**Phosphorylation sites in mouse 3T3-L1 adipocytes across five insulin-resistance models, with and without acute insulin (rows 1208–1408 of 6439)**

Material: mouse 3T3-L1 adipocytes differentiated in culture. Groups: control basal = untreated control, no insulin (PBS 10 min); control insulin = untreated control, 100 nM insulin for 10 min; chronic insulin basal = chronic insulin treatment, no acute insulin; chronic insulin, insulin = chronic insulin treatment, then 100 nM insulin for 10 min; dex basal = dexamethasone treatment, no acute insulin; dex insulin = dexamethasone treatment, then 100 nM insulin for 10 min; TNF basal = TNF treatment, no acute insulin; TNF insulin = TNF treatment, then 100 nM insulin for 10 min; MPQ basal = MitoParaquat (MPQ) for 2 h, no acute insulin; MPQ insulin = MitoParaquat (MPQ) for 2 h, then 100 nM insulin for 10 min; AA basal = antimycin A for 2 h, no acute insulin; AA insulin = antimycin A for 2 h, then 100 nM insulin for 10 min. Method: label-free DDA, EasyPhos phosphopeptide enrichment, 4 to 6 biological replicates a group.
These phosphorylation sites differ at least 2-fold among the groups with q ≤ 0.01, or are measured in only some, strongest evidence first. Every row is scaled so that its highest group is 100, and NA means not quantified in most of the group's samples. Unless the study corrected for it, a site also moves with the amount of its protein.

gene,residue,protein id,protein,control basal,control insulin,chronic insulin basal,"chronic insulin, insulin",dex basal,dex insulin,TNF basal,TNF insulin,MPQ basal,MPQ insulin,AA basal,AA insulin
Srrm2,S1458,Q8BTI8,Serine/arginine repetitive matrix protein 2,100,47,52,NA,NA,2,NA,NA,63,66,80,65
Ahnak,S3744,E9Q616,AHNAK nucleoprotein,44,42,39,33,19,20,100,80,40,39,51,55
Hp1bp3,S6,Q3TEA8,Heterochromatin protein 1-binding protein 3,80,85,NA,NA,NA,NA,59,100,53,70,NA,24
Snx9,S175,Q91VH2,Sorting nexin-9,51,100,54,68,29,78,57,85,40,82,36,56
Gab2,S142,Q9Z1S8,GRB2-associated-binding protein 2,25,NA,38,81,33,NA,15,70,20,100,17,55
Ablim1,S496,Q8K4G5,Actin-binding LIM protein 1,63,71,76,83,27,20,46,44,49,64,100,86
Tent4b,S44,Q68ED3,Terminal nucleotidyltransferase 4B,5,23,6,9,4,100,2,19,4,16,4,31
Zfhx4,S2706,Q9JJN2,Zinc finger homeobox protein 4,43,66,20,25,55,100,28,44,29,49,20,35
Tnks1bp1,S1212,P58871,182 kDa tankyrase-1-binding protein,45,25,70,67,38,27,76,47,48,35,100,71
Phactr4,T146 and/or S148 and/or S152,Q501J7,Phosphatase and actin regulator 4,19,61,46,100,25,69,27,67,10,63,11,42
Ric1,S1016,Q69ZJ7,Guanine nucleotide exchange factor subunit RIC1,10,82,NA,19,7,70,NA,72,17,100,16,100
Pxn,Y88,Q8VI36,Paxillin,27,NA,36,66,27,93,34,71,28,100,33,72
Cavin2,S178,Q63918,Caveolae-associated protein 2,37,34,28,21,100,78,31,28,43,37,51,45
Ahnak,S136,E9Q616,AHNAK nucleoprotein,11,44,12,44,9,87,16,100,7,49,8,72
Dagla,S954,Q6WQJ1,Diacylglycerol lipase-alpha,NA,100,NA,NA,NA,90,NA,34,NA,89,13,46
Mtor,S2481,Q9JLN9,Serine/threonine-protein kinase mTOR,30,100,18,26,24,91,24,84,25,76,31,66
Cnst,S36,Q8CBC4,Consortin,7,NA,5,21,NA,100,3,55,6,NA,6,NA
Rad18,S485,Q9QXK2,E3 ubiquitin-protein ligase RAD18,37,35,35,37,52,56,100,93,31,30,34,30
Lmna,S212,P48678,Prelamin-A/C,52,55,23,23,59,59,80,100,59,80,41,47
Marcks,T181,P26645,Myristoylated alanine-rich C-kinase substrate,58,59,55,60,NA,9,100,83,71,86,86,96
Eif4ebp1,S2,Q60876,Eukaryotic translation initiation factor 4E-binding protein 1,16,100,16,56,19,36,14,66,24,89,18,37
Jpt2,S97,Q6PGH2,Jupiter microtubule associated homolog 2,NA,29,NA,48,NA,18,11,100,NA,48,NA,20
Tmem45b,S275,Q8VCZ2,Transmembrane protein 45B,99,85,47,44,27,26,41,42,94,77,95,100
Lzts2,S296,Q91YU6,Leucine zipper putative tumor suppressor 2,36,27,100,92,38,32,46,27,40,29,33,23
Usp24,S2558,B1AY13,Ubiquitin carboxyl-terminal hydrolase 24,43,99,16,60,47,100,29,73,30,84,47,89
Dock11,S1267,A2AF47,Dedicator of cytokinesis protein 11,4,100,4,15,NA,5,NA,NA,NA,74,3,31
Filip1l,S789,Q6P6L0,Filamin A-interacting protein 1-like,36,25,41,41,23,17,100,85,37,29,33,29
Apbb1ip,S507,Q8R5A3,Amyloid beta A4 precursor protein-binding family B member 1-interacting protein,45,41,60,47,25,22,96,100,45,35,45,45
Clip2,S353,Q9Z0H8,CAP-Gly domain-containing linker protein 2,41,14,40,22,100,46,90,50,56,23,47,24
Mical3,S685,Q8CJ19,[F-actin]-monooxygenase MICAL3,15,94,19,16,36,93,19,77,25,100,22,91
P33monox,S183,Q9DBN4,Putative monooxygenase p33MONOX,97,23,68,41,24,34,50,12,100,25,85,20
Hip1,S320,Q8VD75,Huntingtin-interacting protein 1,NA,100,NA,25,NA,NA,2,16,NA,NA,44,NA
Dnajc2,S49,P54103,DnaJ homolog subfamily C member 2,21,79,21,64,36,100,22,73,31,81,30,64
Sh2d3c,S22,Q9QZS8,SH2 domain-containing protein 3C,100,37,25,21,NA,NA,65,27,86,43,76,31
Septin5,S225,Q9Z2Q6,Septin-5,80,73,100,95,31,28,56,55,71,64,71,66
Pcyt1a,S343 and/or S347,P49586,Choline-phosphate cytidylyltransferase A,77,71,100,84,23,22,76,71,83,84,90,69
Matr3,S195,Q8K310,Matrin-3,27,100,19,20,61,81,29,62,26,98,32,73
Zc3hc1,S343,Q80YV2,Zinc finger C3HC-type protein 1,46,97,51,54,48,100,59,75,34,73,37,57
Marcks,S122,P26645,Myristoylated alanine-rich C-kinase substrate,63,54,67,69,9,9,74,61,100,72,88,74
Ndrg2,T330,Q9QYG0,Protein NDRG2,18,21,17,32,64,100,6,11,9,28,5,10
Gpam,S435,Q61586,"Glycerol-3-phosphate acyltransferase 1, mitochondrial",77,59,NA,35,19,19,13,15,65,50,100,93
Irs2,T1189,P81122,Insulin receptor substrate 2,4,81,NA,NA,6,100,NA,44,NA,39,NA,37
H1-4,T35,P43274,Histone H1.4,31,22,16,9,99,100,47,29,24,33,25,36
Ahnak,S4789,E9Q616,AHNAK nucleoprotein,29,72,34,52,18,82,55,100,32,76,26,49
MGI:1921461,S972,Q3TEI4,Uncharacterized protein C15orf39 homolog,29,7,51,28,37,8,100,8,31,5,30,23
Tank,S380,P70347,TRAF family member-associated NF-kappa-B activator,NA,81,NA,23,NA,66,22,73,NA,100,NA,56
Maged2,T121,Q9ER67,Melanoma-associated antigen D1,29,57,32,19,NA,5,66,100,24,29,25,45
Ctnnd1,S268,P30999,Catenin delta-1,60,39,40,29,88,76,100,64,63,49,74,48
Arhgef10,S1207,Q8C033,Rho guanine nucleotide exchange factor 10,85,71,42,27,16,12,87,100,40,56,72,65
Glcci1,S69,Q8K3I9,Glucocorticoid-induced transcript 1 protein,52,35,81,100,30,23,50,34,59,45,55,37
Bcl2l13,S387,P59017,Bcl-2-like protein 13,51,42,36,34,100,99,42,39,53,51,46,44
Pex14,S334,Q9R0A0,Peroxisomal membrane protein PEX14,47,32,80,66,42,33,36,26,56,47,100,78
Rmdn2,S51,Q8BSE0,Regulator of microtubule dynamics protein 2,31,31,26,22,82,92,24,32,37,30,71,100
Itgb1bp1,S16 and/or S17,O35671,Integrin beta-1-binding protein 1,11,42,2,12,5,53,4,43,4,100,9,42
Tns2,S835,Q8CGB6,Tensin-2,47,100,39,25,33,65,39,80,40,69,32,56
Snapin,S10,Q9Z266,SNARE-associated protein Snapin,71,25,91,49,49,8,100,53,73,27,65,25
Bod1l,S637,E9Q6J5,Biorientation of chromosomes in cell division protein 1-like 1,9,96,6,59,28,98,13,78,15,94,27,100
Eeig1,S252,Q78T81,Early estrogen-induced gene 1 protein,33,86,NA,NA,NA,11,NA,93,20,100,44,86
Fam110c,S278,Q8VE94,Protein FAM110C,NA,45,11,23,NA,100,NA,29,NA,52,NA,30
Afap1,S665,Q80YS6,Actin filament-associated protein 1,94,NA,NA,25,29,8,95,32,100,17,53,NA
Dek,S55,Q7TNV0,Protein DEK,41,27,25,21,100,67,81,62,51,42,65,50
Lpar1,S347,P61793,Lysophosphatidic acid receptor 1,60,48,37,28,19,11,34,100,61,47,58,56
Ppp1r3d,S25,A2AJW4,Protein phosphatase 1 regulatory subunit,74,61,37,26,27,18,31,24,61,46,100,73
Irf2bpl,T203,Q8K3X4,Probable E3 ubiquitin-protein ligase IRF2BPL,59,13,100,54,38,10,69,20,76,25,46,19
Stim2,S718,P83093,Stromal interaction molecule 2,37,40,24,27,100,83,47,44,31,34,98,93
Dbnl,S277,Q62418,Drebrin-like protein,32,24,31,27,100,78,43,39,32,32,23,19
Cdyl,T202,Q9WTK2,Chromodomain Y-like protein,NA,100,NA,18,NA,65,9,68,NA,89,19,74
Stx7,S129,O70439,Syntaxin-7,33,70,36,70,32,50,47,100,35,89,30,62
Lmod1,S550,Q8BVA4,Leiomodin-1,41,36,36,32,100,100,41,33,43,43,46,41
Akap12,T538,Q9WTQ5,A-kinase anchor protein 12,38,61,100,89,19,6,35,25,56,58,50,71
Ahctf1,S1507,Q8CJF7,Protein ELYS,45,73,23,24,63,100,41,55,39,64,39,62
Map7d2,S699,A2AG50,MAP7 domain-containing protein 2,6,3,NA,NA,79,100,NA,NA,5,8,NA,3
Cast,S219,P51125,Calpastatin,41,89,38,55,26,55,46,74,35,100,39,71
Adat1,S191,Q9JHI2,tRNA-specific adenosine deaminase 1,22,84,19,24,18,100,18,54,17,61,16,39
Trip11,S635,E9Q512,Thyroid hormone receptor interactor 11,33,48,20,25,25,31,26,29,33,52,86,100
Fchsd2,Y667,Q3USJ8,F-BAR and double SH3 domains protein 2,43,100,44,41,14,58,38,72,28,87,34,63
Bcl9l,S747,Q67FY2,B-cell CLL/lymphoma 9-like protein,48,38,96,100,65,51,68,55,53,48,35,29
Mitf,S414,Q08874,Microphthalmia-associated transcription factor,23,52,21,67,39,100,39,97,21,68,17,34
Tmem45a,S269,Q60774,Transmembrane protein 45A,82,73,94,100,22,20,68,95,80,65,77,83
Ahctf1,S1381,Q8CJF7,Protein ELYS,38,69,28,27,72,100,62,74,35,56,31,52
Rps6ka5,Y358,Q8C050,Ribosomal protein S6 kinase alpha-5,21,100,19,44,11,72,9,65,37,91,27,76
Trarg1,S70,Q8C838,Trafficking regulator of GLUT4 1,81,67,96,77,32,18,35,24,91,82,100,65
Bcas3,S869,Q8CCN5,BCAS3 microtubule associated cell migration factor,28,83,20,65,36,100,19,92,18,83,11,51
Gatad2b,S335,Q8VHR5,Transcriptional repressor p66-beta,20,98,17,35,39,100,16,44,19,86,18,41
Frat1,S246,P70339,Proto-oncogene FRAT1,84,62,37,35,32,23,59,51,100,90,98,80
Tbc1d4,S673,Q8BYJ6,TBC1 domain family member 4,38,100,16,23,15,92,11,33,30,79,19,55
Stx6,S2,Q9JKK1,Syntaxin-6,57,49,68,66,74,60,94,100,42,33,19,14
Raver1,S576,Q9CW46,Ribonucleoprotein PTB-binding 1,44,96,46,48,42,100,58,76,40,83,35,59
Ahnak2,S455,Q3URZ6,AHNAK nucleoprotein 2,51,53,47,55,27,17,100,88,74,68,58,62
Carhsp1,S53,Q9CR86,Calcium-regulated heat stable protein 1,31,69,29,74,34,67,26,68,34,100,28,64
Mef2d,S231,Q63943,Myocyte-specific enhancer factor 2D,80,51,100,96,86,69,53,30,73,58,57,44
Pde4d,S693,Q01063,"3',5'-cyclic-AMP phosphodiesterase 4D",80,87,100,92,33,36,88,85,72,74,96,82
Eif4ebp2,S65,P70445,Eukaryotic translation initiation factor 4E-binding protein 2,28,99,29,100,50,55,29,64,34,98,22,70
Cavin1,S302,O54724,Caveolae-associated protein 1,52,47,35,23,100,70,69,80,57,45,40,38
Snx2,T107,Q9CWK8,Sorting nexin-2,4,43,4,44,8,90,15,44,5,100,13,83
Lpin1,Y102,Q91ZP3,Phosphatidate phosphatase LPIN1,43,63,30,61,74,100,19,35,41,67,29,48
Mcm3,S668,P25206,DNA replication licensing factor MCM3,40,42,31,33,30,30,94,100,40,37,40,36
Tns1,S912,E9Q0S6,Tensin-1,NA,NA,NA,NA,6,75,NA,1,NA,100,NA,NA
Cald1,S141,E9QA15,Caldesmon 1,49,42,67,74,30,22,100,87,55,53,61,49
Gigyf1,S28,Q99MR1,GRB10-interacting GYF protein 1,6,47,4,15,100,75,6,27,3,32,4,28
Epb41l2,S698,O70318,Band 4.1-like protein 2,83,83,96,94,31,25,96,100,76,82,69,72
Ahnak2,S686,Q3URZ6,AHNAK nucleoprotein 2,25,18,NA,30,6,7,97,100,25,12,26,18
Irf2bp2,T377,E9Q1P8,Interferon regulatory factor 2-binding protein 2,6,85,NA,8,10,49,6,60,8,100,27,88
Serinc1,S364,Q9QZI8,Serine incorporator 1,100,85,81,75,30,35,57,63,97,84,95,98
Rptor,S722,Q8K4Q0,Regulatory-associated protein of mTOR,55,41,18,18,73,48,28,32,40,30,92,100
Hspa12b,S46,Q9CZJ2,Heat shock 70 kDa protein 12B,100,88,82,60,25,18,52,62,94,76,88,84
Fnbp1l,S295,Q8K012,Formin-binding protein 1-like,39,24,39,33,69,38,100,66,42,31,55,38
Zzef1,S1464,Q5SSH7,Zinc finger ZZ-type and EF-hand domain-containing protein 1,41,100,29,20,42,84,10,44,27,95,26,59
Nbea,S2405,Q9EPN1,Neurobeachin,31,69,29,74,34,67,26,68,34,100,28,63
Pkd2,S810,O35245,Polycystin-2,46,39,36,35,24,24,90,100,42,36,44,39
Iftap,S235,Q9CQI4,Intraflagellar transport-associated protein,9,12,11,9,25,21,15,9,8,11,100,87
Arhgap35,T771,Q91YM2,Rho GTPase-activating protein 35,7,10,NA,NA,NA,NA,NA,12,4,5,NA,100
Ogfod1,S400,Q3U0K8,Prolyl 3-hydroxylase OGFOD1,20,61,13,16,39,100,14,29,15,36,16,51
Eif4g1,S1196,Q6NZJ6,Eukaryotic translation initiation factor 4 gamma 1,26,70,57,100,20,48,18,73,25,65,19,42
Septin9,S30,Q80UG5,Septin-9,62,54,100,97,90,69,59,61,48,38,33,35
Gorab,S80,Q8BRM2,RAB6-interacting golgin,37,40,91,100,26,25,67,65,40,48,43,44
Phf3,S656,B2RQG2,PHD finger protein 3,NA,82,NA,30,9,100,NA,48,NA,79,7,35
Cabin1,S2126,G3X8Q1,Calcineurin-binding protein cabin-1,20,90,26,26,47,55,13,88,29,100,28,43
Stim1,S512,P70302,Stromal interaction molecule 1,38,28,23,25,98,100,38,27,36,34,94,69
Melk,S521,Q61846,Maternal embryonic leucine zipper kinase,20,18,18,13,NA,NA,100,95,15,NA,16,14
Atf2,T53,P16951,Cyclic AMP-dependent transcription factor ATF-2,30,39,35,28,61,79,30,34,36,49,97,100
Dtx3l,S4,Q3UIR3,E3 ubiquitin-protein ligase DTX3L,44,42,37,43,16,20,100,92,33,33,33,26
Irs1,Y1173,P35569,Insulin receptor substrate 1,NA,65,NA,18,NA,51,NA,32,NA,100,NA,60
Dr1,S105,Q91WV0,Protein Dr1,12,57,NA,23,16,100,14,66,NA,99,NA,52
Atf2,T51,P16951,Cyclic AMP-dependent transcription factor ATF-2,30,39,35,28,61,79,30,34,36,49,97,100
Larp4,S69,Q8BWW4,La-related protein 4,21,100,54,52,10,87,43,65,NA,85,NA,NA
Adam17,T790,Q9Z0F8,Disintegrin and metalloproteinase domain-containing protein 17,NA,39,NA,22,NA,40,12,100,6,48,NA,50
Irs1,S302,P35569,Insulin receptor substrate 1,NA,100,NA,23,NA,38,9,52,NA,99,NA,55
Fhod1,S502,Q6P9Q4,FH1/FH2 domain-containing protein 1,41,100,27,42,34,82,32,64,33,71,30,62
Sec16a,S1323,E9QAT4,Protein transport protein Sec16A,27,21,16,NA,100,74,26,19,24,20,39,30
Irs1,S498,P35569,Insulin receptor substrate 1,NA,71,NA,38,NA,50,6,65,NA,100,NA,44
Map1a,S2212,Q9QYR6,Microtubule-associated protein 1A,33,100,36,57,27,31,50,68,24,96,22,32
Ptk2,S910,P34152,Focal adhesion kinase 1,64,92,62,64,38,66,91,100,36,65,33,48
Pbrm1,S39,Q8BSQ9,Protein polybromo-1,32,100,15,18,42,81,32,57,16,79,33,68
Psmc3,S12,O88685,26S proteasome regulatory subunit 6A,41,100,52,64,43,95,52,82,31,85,37,54
Mybbp1a,S1303,Q7TPV4,Myb-binding protein 1A,56,43,22,15,39,34,100,88,44,31,34,33
Mef2a,S470,Q60929,Myocyte-specific enhancer factor 2A,13,30,12,NA,61,100,9,14,11,30,19,15
Tfg,S194,Q9Z1A1,TFG protein,23,33,100,90,13,17,45,29,34,23,38,24
Tmem106b,S34,Q80X71,Transmembrane protein 106B,82,68,30,45,14,57,67,78,79,79,97,100
Pdap1,S178,Q3UHX2,28 kDa heat- and acid-stable phosphoprotein,26,55,32,38,39,100,29,56,22,74,26,50
Tns1,T1420,E9Q0S6,Tensin-1,19,73,26,19,25,100,30,37,19,75,14,63
Tex2,S294,Q6ZPJ0,Testis-expressed protein 2,62,26,57,NA,100,52,67,30,65,26,39,25
Epb41l1,S544,Q9Z2H5,Band 4.1-like protein 1,28,100,14,47,4,52,49,63,25,87,9,77
Prkaa1,S524,Q5EG47,5'-AMP-activated protein kinase catalytic subunit alpha-1,64,38,19,6,100,42,27,2,55,31,86,45
Ccdc88a,S1677,Q5SNZ0,Girdin,86,76,95,94,39,35,100,80,86,70,96,76
Pcdhgc3,S780,Q91XX1,Protocadherin gamma-C3,93,62,93,95,28,24,82,62,100,75,85,80
Myh10,S1939,Q61879,Myosin-10,34,29,16,5,100,51,19,17,23,NA,16,14
Osmr,S781,O70458,Oncostatin-M-specific receptor subunit beta,22,NA,NA,NA,NA,NA,83,100,NA,NA,NA,4
Smcr8,S497,Q3UMB5,Guanine nucleotide exchange protein SMCR8,48,58,19,11,71,61,22,52,40,51,74,100
Pcyt1a,S315,P49586,Choline-phosphate cytidylyltransferase A,81,66,90,68,39,34,75,59,96,72,100,85
Lpar1,S346,P61793,Lysophosphatidic acid receptor 1,60,48,37,28,19,11,29,100,61,47,58,56
Cavin3,S62,Q91VJ2,Caveolae-associated protein 3,33,31,34,31,100,92,61,57,45,39,53,50
Hivep1,S861,Q03172,Zinc finger protein 40,41,39,31,33,51,34,100,92,50,35,32,21
Armc1,T7,Q9D7A8,Armadillo repeat-containing protein 1,13,NA,NA,NA,69,65,10,NA,NA,16,100,82
Rgl3,S568 and/or S572,Q3UYI5,Ral guanine nucleotide dissociation stimulator-like 3,77,99,72,99,14,21,60,100,50,73,49,83
Pde4d,S113,Q01063,"3',5'-cyclic-AMP phosphodiesterase 4D",28,100,30,90,7,37,21,88,28,95,21,75
Npm1,T217,Q61937,Nucleophosmin,15,NA,11,13,9,28,100,96,13,25,NA,14
Ncam1,S890,P13595,Neural cell adhesion molecule 1,58,53,52,69,14,9,100,93,74,59,70,59
Ddx3x,S90,Q62167,ATP-dependent RNA helicase DDX3X,39,33,38,38,100,92,31,42,30,18,19,23
Synpo,S222,Q8CC35,Synaptopodin,38,36,57,53,9,NA,100,95,35,32,31,32
Ivns1abp,S338,Q920Q8,Influenza virus NS1A-binding protein homolog,100,79,44,42,97,80,30,27,88,59,75,66
Hivep2,S565,Q3UHF7,Transcription factor HIVEP2,60,49,62,40,11,7,100,88,61,69,58,61
Wdr33,S1273,Q8K4P0,pre-mRNA 3' end processing protein WDR33,31,99,29,35,50,100,38,75,24,100,42,83
Epn2,S173,Q8CHU3,Epsin-2,40,36,43,41,100,79,41,32,44,38,62,56
Emsy,T171 and/or S173,Q8BMB0,BRCA2-interacting transcriptional repressor EMSY,46,80,29,32,75,100,50,67,37,66,36,60
Glcci1,S136 and/or S139,Q8K3I9,Glucocorticoid-induced transcript 1 protein,49,42,82,100,25,21,49,41,58,59,69,53
Znrf2,S75,Q71FD5,E3 ubiquitin-protein ligase ZNRF2,36,70,38,54,78,86,32,56,50,100,43,76
Tbc1d4,S758,Q8BYJ6,TBC1 domain family member 4,1,100,NA,12,21,25,NA,35,NA,72,NA,25
Bcl9l,S984,Q67FY2,B-cell CLL/lymphoma 9-like protein,28,7,41,100,23,8,28,21,53,13,86,21
Stim1,S521,P70302,Stromal interaction molecule 1,6,13,8,4,78,100,14,6,9,12,46,50
Rmdn3,S50,Q3UJU9,Regulator of microtubule dynamics protein 3,29,25,33,29,100,86,52,62,35,46,36,35
Akap11,S444,E9Q774,,11,87,NA,44,NA,100,8,58,10,44,13,53
Rexo1,S487,Q7TT28,RNA exonuclease 1 homolog,37,91,25,26,58,100,27,51,35,71,28,62
Ehbp1l1,S245,Q99MS7,EH domain-binding protein 1-like protein 1,99,100,70,74,22,17,92,97,94,85,88,85
Gys1,S672,Q9Z1E4,"Glycogen [starch] synthase, muscle",100,72,99,95,40,31,38,30,91,60,64,55
Junb,T252,P09450,Transcription factor JunB,22,22,29,43,26,24,88,100,18,21,21,21
Fnbp1,S299,Q80TY0,Formin-binding protein 1,54,26,48,36,100,50,77,46,64,34,70,34
Tmem106b,S4,Q80X71,Transmembrane protein 106B,NA,NA,NA,NA,11,11,NA,NA,NA,7,84,100
Trio,S2458,Q0KL02,Triple functional domain protein,12,100,15,38,6,57,11,62,19,65,15,50
Ulk1,S622,O70405,Serine/threonine-protein kinase ULK1,37,70,28,100,29,38,23,58,28,60,33,49
Cpsf7,S205,Q8BTV2,Cleavage and polyadenylation specificity factor subunit 7,54,99,37,39,76,100,27,33,39,81,56,77
Sod1,S108,P08228,Superoxide dismutase [Cu-Zn],81,63,82,71,32,23,72,68,91,81,100,87
Synrg,S974,Q5SV85,Synergin gamma,49,37,90,100,35,35,67,56,42,36,97,86
Arhgap31,T852,A6X8Z5,Rho GTPase-activating protein 31,35,NA,28,34,14,8,100,NA,31,26,29,29
Sec16b,S874 and/or S875,Q91XT4,Protein transport protein Sec16B,86,79,97,92,24,22,83,76,86,83,100,98
Oxsr1,S359,Q6P9R2,Serine/threonine-protein kinase OSR1,NA,87,NA,NA,NA,77,NA,23,NA,100,NA,52
Cep170,T912,Q6A065,Centrosomal protein of 170 kDa,36,86,63,44,8,86,50,80,46,100,29,68
Zfyve16,S884,Q80U44,Zinc finger FYVE domain-containing protein 16,39,100,NA,39,31,92,37,80,31,96,25,59
Arfgap3,S331,Q9D8S3,ADP-ribosylation factor GTPase-activating protein 3,59,91,53,65,35,67,90,100,54,84,50,63
Chchd3,S113,Q9CRB9,MICOS complex subunit Mic19,43,37,28,35,32,30,100,81,43,50,45,42
Ehbp1l1,T278,Q99MS7,EH domain-binding protein 1-like protein 1,85,100,75,64,24,26,80,92,87,80,65,74
Znf608,S626,Q56A10,Zinc finger protein 608,41,34,96,100,NA,NA,41,34,46,42,46,40
Tex2,S195,Q6ZPJ0,Testis-expressed protein 2,68,62,100,94,75,61,54,57,57,45,30,30
Gps1,T459,Q99LD4,COP9 signalosome complex subunit 1,23,27,25,14,34,38,21,32,20,23,76,100
Arel1,S337,Q8CHG5,Apoptosis-resistant E3 ubiquitin protein ligase 1,100,54,48,57,19,14,57,45,74,43,70,56
Lrrc41,S281,Q8K1C9,Leucine-rich repeat-containing protein 41,NA,NA,NA,7,NA,100,NA,46,NA,72,NA,53
Clmp,T363,Q8R373,CXADR-like membrane protein,8,26,20,95,9,54,5,72,8,100,NA,43
Fam13a,S526,Q8BGI4,Protein FAM13A,58,36,37,45,70,100,28,20,56,54,45,35
Nup153,S339,E9Q3G8,Nuclear pore complex protein Nup153,27,71,35,44,45,100,33,54,29,68,30,50
Bltp3b,S418,A2RSJ4,Bridge-like lipid transfer protein family member 3B,42,63,42,43,15,30,51,100,36,53,38,45
Arhgef10,S7,Q8C033,Rho guanine nucleotide exchange factor 10,95,82,77,78,34,32,95,100,71,67,67,70